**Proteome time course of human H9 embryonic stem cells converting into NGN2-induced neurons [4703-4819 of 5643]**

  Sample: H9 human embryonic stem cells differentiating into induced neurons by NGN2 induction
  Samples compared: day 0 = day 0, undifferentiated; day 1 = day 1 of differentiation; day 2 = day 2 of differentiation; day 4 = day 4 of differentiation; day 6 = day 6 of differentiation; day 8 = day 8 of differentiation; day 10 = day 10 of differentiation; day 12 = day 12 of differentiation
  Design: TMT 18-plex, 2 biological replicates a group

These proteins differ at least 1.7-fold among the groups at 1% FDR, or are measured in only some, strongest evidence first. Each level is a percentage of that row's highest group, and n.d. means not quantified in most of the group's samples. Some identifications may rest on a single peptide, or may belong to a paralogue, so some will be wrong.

| Gene | Accession | Description | day 0 | day 1 | day 2 | day 4 | day 6 | day 8 | day 10 | day 12 |
| --- | --- | --- | --- | --- | --- | --- | --- | --- | --- | --- |
| RFX3 | P48380 | Transcription factor RFX3 | 55 | 55 | 65 | 100 | 96 | 89 | 90 | 89 |
| UBP1 | Q9NZI7 | Upstream-binding protein 1 | 56 | 65 | 71 | 100 | 88 | 97 | 90 | 87 |
| BCKDK | O14874 | Branched-chain alpha-ketoacid dehydrogenase kinase | 82 | 56 | 56 | 55 | 51 | 86 | 100 | 48 |
| TRAP1 | Q12931 | Heat shock protein 75 kDa, mitochondrial | 100 | 87 | 75 | 81 | 72 | 62 | 54 | 53 |
| ADCY3 | O60266 | Adenylate cyclase type 3 | 46 | 70 | 100 | 75 | 68 | 37 | 35 | 40 |
| STAT6 | P42226 | Signal transducer and activator of transcription 6 | 89 | 78 | 54 | 62 | 61 | 95 | 97 | 100 |
| TOP3A | Q13472 | DNA topoisomerase 3-alpha | 100 | 88 | 80 | 70 | 73 | 57 | 58 | 56 |
| CHIC2 | Q9UKJ5 | Cysteine-rich hydrophobic domain-containing protein 2 | 53 | 60 | 58 | 83 | 99 | 96 | 96 | 100 |
| PLEKHA5 | Q9HAU0 | Pleckstrin homology domain-containing family A member 5 | 100 | 74 | 67 | 63 | 57 | 55 | 60 | 68 |
| DHRS1 | Q96LJ7 | Dehydrogenase/reductase SDR family member 1 | 64 | 55 | 66 | 73 | 79 | 100 | 99 | 90 |
| SOX9 | P48436 | Transcription factor SOX-9 | 54 | 54 | 52 | 55 | 52 | 55 | 82 | 100 |
| PGLS | O95336 | 6-phosphogluconolactonase | 56 | 50 | 54 | 67 | 81 | 83 | 93 | 100 |
| CAB39L | Q9H9S4 | Calcium-binding protein 39-like | 49 | 57 | 64 | 79 | 92 | 100 | 99 | 87 |
| HSD17B7 | P56937 | 3-keto-steroid reductase/17-beta-hydroxysteroid dehydrogenase 7 | 74 | 77 | 100 | 63 | 54 | 60 | 64 | 57 |
| RWDD1 | Q9H446 | RWD domain-containing protein 1 | 54 | 86 | 100 | 85 | 72 | 62 | 57 | 54 |
| MAPK14 | Q16539 | Mitogen-activated protein kinase 14 | 67 | 98 | 100 | 82 | 65 | 77 | 67 | 54 |
| TAF9 | Q16594 | Transcription initiation factor TFIID subunit 9 | 100 | 58 | 57 | 54 | 56 | 51 | 55 | 59 |
| TYW1 | Q9NV66 | S-adenosyl-L-methionine-dependent tRNA 4-demethylwyosine synthase TYW1 | 100 | 96 | 81 | 70 | 61 | 59 | 57 | 56 |
| ZMYM2 | Q9UBW7 | Zinc finger MYM-type protein 2 | 100 | 84 | 66 | 60 | 70 | 57 | 56 | 60 |
| PRMT1 | Q99873 | Protein arginine N-methyltransferase 1 | 95 | 100 | 78 | 65 | 60 | 62 | 60 | 57 |
| CEP83 | Q9Y592 | Centrosomal protein of 83 kDa | 84 | 100 | 96 | 76 | 59 | 61 | 52 | 49 |
| DDX6 | P26196 | Probable ATP-dependent RNA helicase DDX6 | 52 | 93 | 79 | 79 | 100 | 47 | 42 | 79 |
| APLF | Q8IW19 | Aprataxin and PNK-like factor | 54 | 85 | 100 | 67 | 61 | 54 | 51 | 43 |
| DOCK10 | Q96BY6 | Dedicator of cytokinesis protein 10 | 64 | 52 | 78 | 79 | 80 | 78 | 98 | 100 |
| SCRIB | Q14160 | Protein scribble homolog | 63 | 53 | 65 | 100 | 87 | 85 | 79 | 81 |
| LRRC1 | Q9BTT6 | Leucine-rich repeat-containing protein 1 | 92 | 86 | 100 | 82 | 62 | 58 | 55 | 54 |
| SCAMP3 | O14828 | Secretory carrier-associated membrane protein 3 | 55 | 61 | 60 | 66 | 71 | 84 | 92 | 100 |
| HIVEP1 | P15822 | Zinc finger protein 40 | 63 | 50 | 53 | 74 | 90 | 87 | 86 | 100 |
| TSG101 | Q99816 | Tumor susceptibility gene 101 protein | 57 | 65 | 76 | 90 | 93 | 98 | 100 | 98 |
| FAM135A | Q9P2D6 | Protein FAM135A | 85 | 100 | 87 | 63 | 61 | 54 | 52 | 56 |
| METTL15 | A6NJ78 | 12S rRNA N(4)-cytidine methyltransferase METTL15 | 100 | 80 | 77 | 72 | 68 | 59 | 56 | 53 |
| TOMM6 | Q96B49 | Mitochondrial import receptor subunit TOM6 homolog | 78 | 86 | 69 | 76 | 100 | 48 | 58 | 65 |
| GNA13 | Q14344 | Guanine nucleotide-binding protein subunit alpha-13 | 59 | 57 | 57 | 67 | 70 | 80 | 92 | 100 |
| RPS6KB1 | P23443 | Ribosomal protein S6 kinase beta-1 | 56 | 65 | 77 | 82 | 88 | 95 | 94 | 100 |
| GCN1 | Q92616 | Stalled ribosome sensor GCN1 | 100 | 84 | 76 | 66 | 62 | 62 | 58 | 56 |
| KIF2A | O00139 | Kinesin-like protein KIF2A | 67 | 60 | 53 | 57 | 79 | 56 | 71 | 100 |
| PPP1R8 | Q12972 | Nuclear inhibitor of protein phosphatase 1 | 56 | 83 | 88 | 100 | 98 | 96 | 91 | 96 |
| PKNOX1 | P55347 | Homeobox protein PKNOX1 | 84 | 100 | 76 | 86 | 72 | 48 | 40 | 62 |
| THOC7 | Q6I9Y2 | THO complex subunit 7 | 100 | 55 | 45 | 48 | 55 | 44 | 53 | 56 |
| RC3H2 | Q9HBD1 | Roquin-2 | 54 | 66 | 69 | 68 | 71 | 96 | 100 | 91 |
| TOP3B | O95985 | DNA topoisomerase 3-beta-1 | 100 | 71 | 63 | 60 | 61 | 59 | 57 | 55 |
| ZKSCAN8 | Q15776 | Zinc finger protein with KRAB and SCAN domains 8 | 51 | 61 | 64 | 94 | 97 | 100 | 86 | 91 |
| ARHGEF9 | O43307 | Rho guanine nucleotide exchange factor 9 | 100 | 70 | 50 | 44 | 52 | 58 | 59 | 58 |
| ITGB1BP1 | O14713 | Integrin beta-1-binding protein 1 | 35 | 47 | 76 | 94 | 100 | 78 | 71 | 92 |
| REXO5 | Q96IC2 | RNA exonuclease 5 | 54 | 80 | 79 | 81 | 96 | 91 | 100 | 93 |
| GIGYF1 | O75420 | GRB10-interacting GYF protein 1 | 100 | 70 | 51 | 57 | 55 | 54 | 58 | 58 |
| GRAMD4 | Q6IC98 | GRAM domain-containing protein 4 | 52 | 63 | 70 | 73 | 76 | 75 | 78 | 100 |
| PCM1 | Q15154 | Pericentriolar material 1 protein | 100 | 57 | 54 | 85 | 80 | 87 | 89 | 57 |
| WIPI1 | Q5MNZ9 | WD repeat domain phosphoinositide-interacting protein 1 | 40 | 52 | 71 | 82 | 89 | 89 | 100 | 100 |
| FLVCR2 | Q9UPI3 | Choline/ethanolamine transporter FLVCR2 | 55 | 79 | 86 | 100 | 94 | 50 | 44 | 47 |
| CAPZB | P47756 | F-actin-capping protein subunit beta | 59 | 55 | 66 | 75 | 82 | 83 | 100 | 99 |
| ODF2 | Q5BJF6 | Outer dense fiber protein 2 | 85 | 97 | 100 | 65 | 74 | 56 | 54 | 61 |
| MEPCE | Q7L2J0 | 7SK snRNA methylphosphate capping enzyme | 55 | 75 | 81 | 99 | 100 | 84 | 79 | 94 |
| CLN3 | Q13286 | Battenin | 37 | 61 | 93 | 93 | 100 | 40 | 47 | 58 |
| CAMKK1 | Q8N5S9 | Calcium/calmodulin-dependent protein kinase kinase 1 | 44 | 93 | 87 | 96 | 100 | 80 | 87 | 83 |
| RFC5 | P40937 | Replication factor C subunit 5 | 91 | 100 | 97 | 84 | 77 | 57 | 42 | 53 |
| NUDT10 | Q8NFP7 | Diphosphoinositol polyphosphate phosphohydrolase 3-alpha | 46 | 61 | 71 | 85 | 93 | 100 | 95 | 85 |
| SNU13 | P55769 | NHP2-like protein 1 | 100 | 50 | 45 | 55 | 58 | 54 | 57 | 65 |
| PIK3R4 | Q99570 | Phosphoinositide 3-kinase regulatory subunit 4 | 100 | 84 | 69 | 59 | 56 | 64 | 60 | 59 |
| CD276 | Q5ZPR3 | CD276 antigen | 54 | 53 | 65 | 68 | 72 | 86 | 100 | 97 |
| METTL6 | Q8TCB7 | tRNA N(3)-cytidine methyltransferase METTL6 | 41 | 88 | 81 | 90 | 100 | 47 | 41 | 66 |
| PPP3CB | P16298 | Serine/threonine-protein phosphatase 2B catalytic subunit beta isoform | 45 | 55 | 65 | 72 | 73 | 85 | 95 | 100 |
| GTF2A1 | P52655 | Transcription initiation factor IIA subunit 1 | 44 | 60 | 72 | 84 | 100 | 56 | 62 | 68 |
| ELMO1 | Q92556 | Engulfment and cell motility protein 1 | 48 | 78 | 91 | 93 | 100 | 74 | 69 | 58 |
| HAUS6 | Q7Z4H7 | HAUS augmin-like complex subunit 6 | 100 | 87 | 89 | 82 | 83 | 61 | 58 | 58 |
| RAVER2 | Q9HCJ3 | Ribonucleoprotein PTB-binding 2 | 60 | 84 | 100 | 88 | 68 | 54 | 50 | 42 |
| ITPA | Q9BY32 | Inosine triphosphate pyrophosphatase | 98 | 82 | 82 | 100 | 92 | 68 | 57 | 68 |
| PLEKHB2 | Q96CS7 | Pleckstrin homology domain-containing family B member 2 | 100 | 58 | 54 | 38 | 39 | 44 | 42 | 42 |
| SEC23A | Q15436 | Protein transport protein Sec23A | 62 | 61 | 57 | 65 | 71 | 100 | 100 | 99 |
| VPS35 | Q96QK1 | Vacuolar protein sorting-associated protein 35 | 64 | 57 | 60 | 74 | 79 | 90 | 93 | 100 |
| CSE1L | P55060 | Exportin-2 | 100 | 84 | 79 | 78 | 78 | 57 | 56 | 58 |
| CROCC | Q5TZA2 | Rootletin | 86 | 57 | 60 | 86 | 99 | 90 | 85 | 100 |
| FTO | Q9C0B1 | Alpha-ketoglutarate-dependent dioxygenase FTO | 53 | 61 | 84 | 100 | 100 | 83 | 84 | 88 |
| TRAF6 | Q9Y4K3 | TNF receptor-associated factor 6 | 45 | 49 | 57 | 58 | 59 | 85 | 100 | 80 |
| APEH | P13798 | Acylamino-acid-releasing enzyme | 100 | 83 | 82 | 70 | 64 | 64 | 60 | 56 |
| HS1BP3 | Q53T59 | HCLS1-binding protein 3 | 54 | 71 | 100 | 100 | 94 | 91 | 95 | 94 |
| EEF1E1 | O43324 | Eukaryotic translation elongation factor 1 epsilon-1 | 100 | 76 | 67 | 65 | 60 | 55 | 59 | 61 |
| ADSS1 | Q8N142 | Adenylosuccinate synthetase isozyme 1 | 100 | 86 | 75 | 61 | 62 | 61 | 61 | 57 |
| LATS1 | O95835 | Serine/threonine-protein kinase LATS1 | 62 | 100 | 77 | 63 | 69 | 59 | 56 | 60 |
| TMBIM6 | P55061 | Bax inhibitor 1 | 65 | 50 | 50 | 77 | 100 | 71 | 75 | 84 |
| TOMM7 | Q9P0U1 | Mitochondrial import receptor subunit TOM7 homolog | 56 | 62 | 52 | 47 | 44 | 100 | 83 | 57 |
| SPR | P35270 | Sepiapterin reductase | 62 | 56 | 66 | 63 | 79 | 92 | 100 | 91 |
| MAP6D1 | Q9H9H5 | MAP6 domain-containing protein 1 | 71 | 45 | 71 | 79 | 85 | 68 | 100 | 87 |
| EMSY | Q7Z589 | BRCA2-interacting transcriptional repressor EMSY | 100 | 68 | 66 | 71 | 75 | 55 | 55 | 60 |
| GTF2H1 | P32780 | General transcription factor IIH subunit 1 | 100 | 56 | 48 | 71 | 69 | 43 | 48 | 53 |
| SNF8 | Q96H20 | Vacuolar-sorting protein SNF8 | 53 | 57 | 65 | 88 | 95 | 95 | 100 | 97 |
| NDUFV2 | P19404 | NADH dehydrogenase [ubiquinone] flavoprotein 2, mitochondrial | 55 | 59 | 57 | 67 | 80 | 86 | 95 | 100 |
| HMBS | P08397 | Porphobilinogen deaminase | 100 | 86 | 93 | 85 | 65 | 58 | 61 | 55 |
| RAB5A | P20339 | Ras-related protein Rab-5A | 100 | 71 | 56 | 51 | 55 | 66 | 70 | 71 |
| MAVS | Q7Z434 | Mitochondrial antiviral-signaling protein | 57 | 66 | 79 | 87 | 86 | 99 | 100 | 97 |
| DDX50 | Q9BQ39 | ATP-dependent RNA helicase DDX50 | 91 | 88 | 94 | 100 | 79 | 63 | 55 | 58 |
| RAB14 | P61106 | Ras-related protein Rab-14 | 52 | 58 | 62 | 72 | 78 | 94 | 100 | 96 |
| BCAP31 | P51572 | B-cell receptor-associated protein 31 | 100 | 91 | 72 | 56 | 64 | 71 | 80 | 96 |
| STEEP1 | Q9H5V9 | STING ER exit protein | 100 | 71 | 71 | 64 | 66 | 51 | 55 | 63 |
| RPS21 | P63220 | Small ribosomal subunit protein eS21 | 100 | 93 | 74 | 62 | 56 | 80 | 69 | 57 |
| SEPTIN4 | O43236 | Septin-4 | 56 | 61 | 63 | 63 | 69 | 76 | 90 | 100 |
| PAFAH1B3 | Q15102 | Platelet-activating factor acetylhydrolase IB subunit alpha1 | 74 | 53 | 57 | 65 | 72 | 97 | 100 | 100 |
| NUF2 | Q9BZD4 | Kinetochore protein Nuf2 | 99 | 88 | 100 | 65 | 73 | 64 | 80 | 53 |
| FTSJ1 | Q9UET6 | tRNA (cytidine(32)/guanosine(34)-2'-O)-methyltransferase | 100 | 90 | 78 | 55 | 47 | 59 | 54 | 53 |
| APEX1 | P27695 | DNA repair nuclease/redox regulator APEX1 | 76 | 63 | 53 | 66 | 70 | 98 | 95 | 100 |
| ZBTB46 | Q86UZ6 | Zinc finger and BTB domain-containing protein 46 | 66 | 43 | 67 | 66 | 80 | 74 | 75 | 100 |
| NSUN5 | Q96P11 | 28S rRNA (cytosine-C(5))-methyltransferase | 100 | 89 | 74 | 72 | 67 | 59 | 53 | 56 |
| ADAM15 | Q13444 | Disintegrin and metalloproteinase domain-containing protein 15 | 73 | 74 | 100 | 64 | 62 | 59 | 58 | 55 |
| ENTPD7 | Q9NQZ7 | Ectonucleoside triphosphate diphosphohydrolase 7 | 100 | 94 | 74 | 60 | 64 | 73 | 58 | 48 |
| RAB7A | P51149 | Ras-related protein Rab-7a | 65 | 66 | 66 | 57 | 64 | 81 | 97 | 100 |
| ALDH18A1 | P54886 | Delta-1-pyrroline-5-carboxylate synthase | 96 | 100 | 87 | 83 | 72 | 76 | 68 | 56 |
| TOPBP1 | Q92547 | DNA topoisomerase 2-binding protein 1 | 75 | 100 | 90 | 73 | 80 | 56 | 56 | 64 |
| ATF2 | P15336 | Cyclic AMP-dependent transcription factor ATF-2 | 53 | 52 | 55 | 66 | 83 | 94 | 93 | 100 |
| SLC25A21 | Q9BQT8 | Mitochondrial 2-oxodicarboxylate carrier | 53 | 65 | 59 | 85 | 100 | 81 | 74 | 66 |
| CHD2 | O14647 | Chromodomain-helicase-DNA-binding protein 2 | 100 | 65 | 54 | 51 | 52 | 45 | 43 | 69 |
| CLCN5 | P51795 | H(+)/Cl(-) exchange transporter 5 | 44 | 58 | 92 | 100 | 80 | 71 | 71 | 65 |
| NAP1L3 | Q99457 | Nucleosome assembly protein 1-like 3 | 100 | 63 | 49 | 45 | 42 | 44 | 47 | 43 |
| TTC4 | O95801 | Tetratricopeptide repeat protein 4 | 100 | 85 | 71 | 66 | 54 | 62 | 76 | 40 |
| ZFP90 | Q8TF47 | Zinc finger protein 90 homolog | 63 | 40 | 56 | 68 | 73 | 94 | 92 | 100 |
| MAT2A | P31153 | S-adenosylmethionine synthase isoform type-2 | 88 | 100 | 71 | 51 | 58 | 63 | 56 | 55 |
| COMMD10 | Q9Y6G5 | COMM domain-containing protein 10 | 69 | 48 | 56 | 71 | 71 | 93 | 100 | 83 |
| EFTUD2 | Q15029 | 116 kDa U5 small nuclear ribonucleoprotein component | 100 | 63 | 55 | 65 | 65 | 64 | 70 | 67 |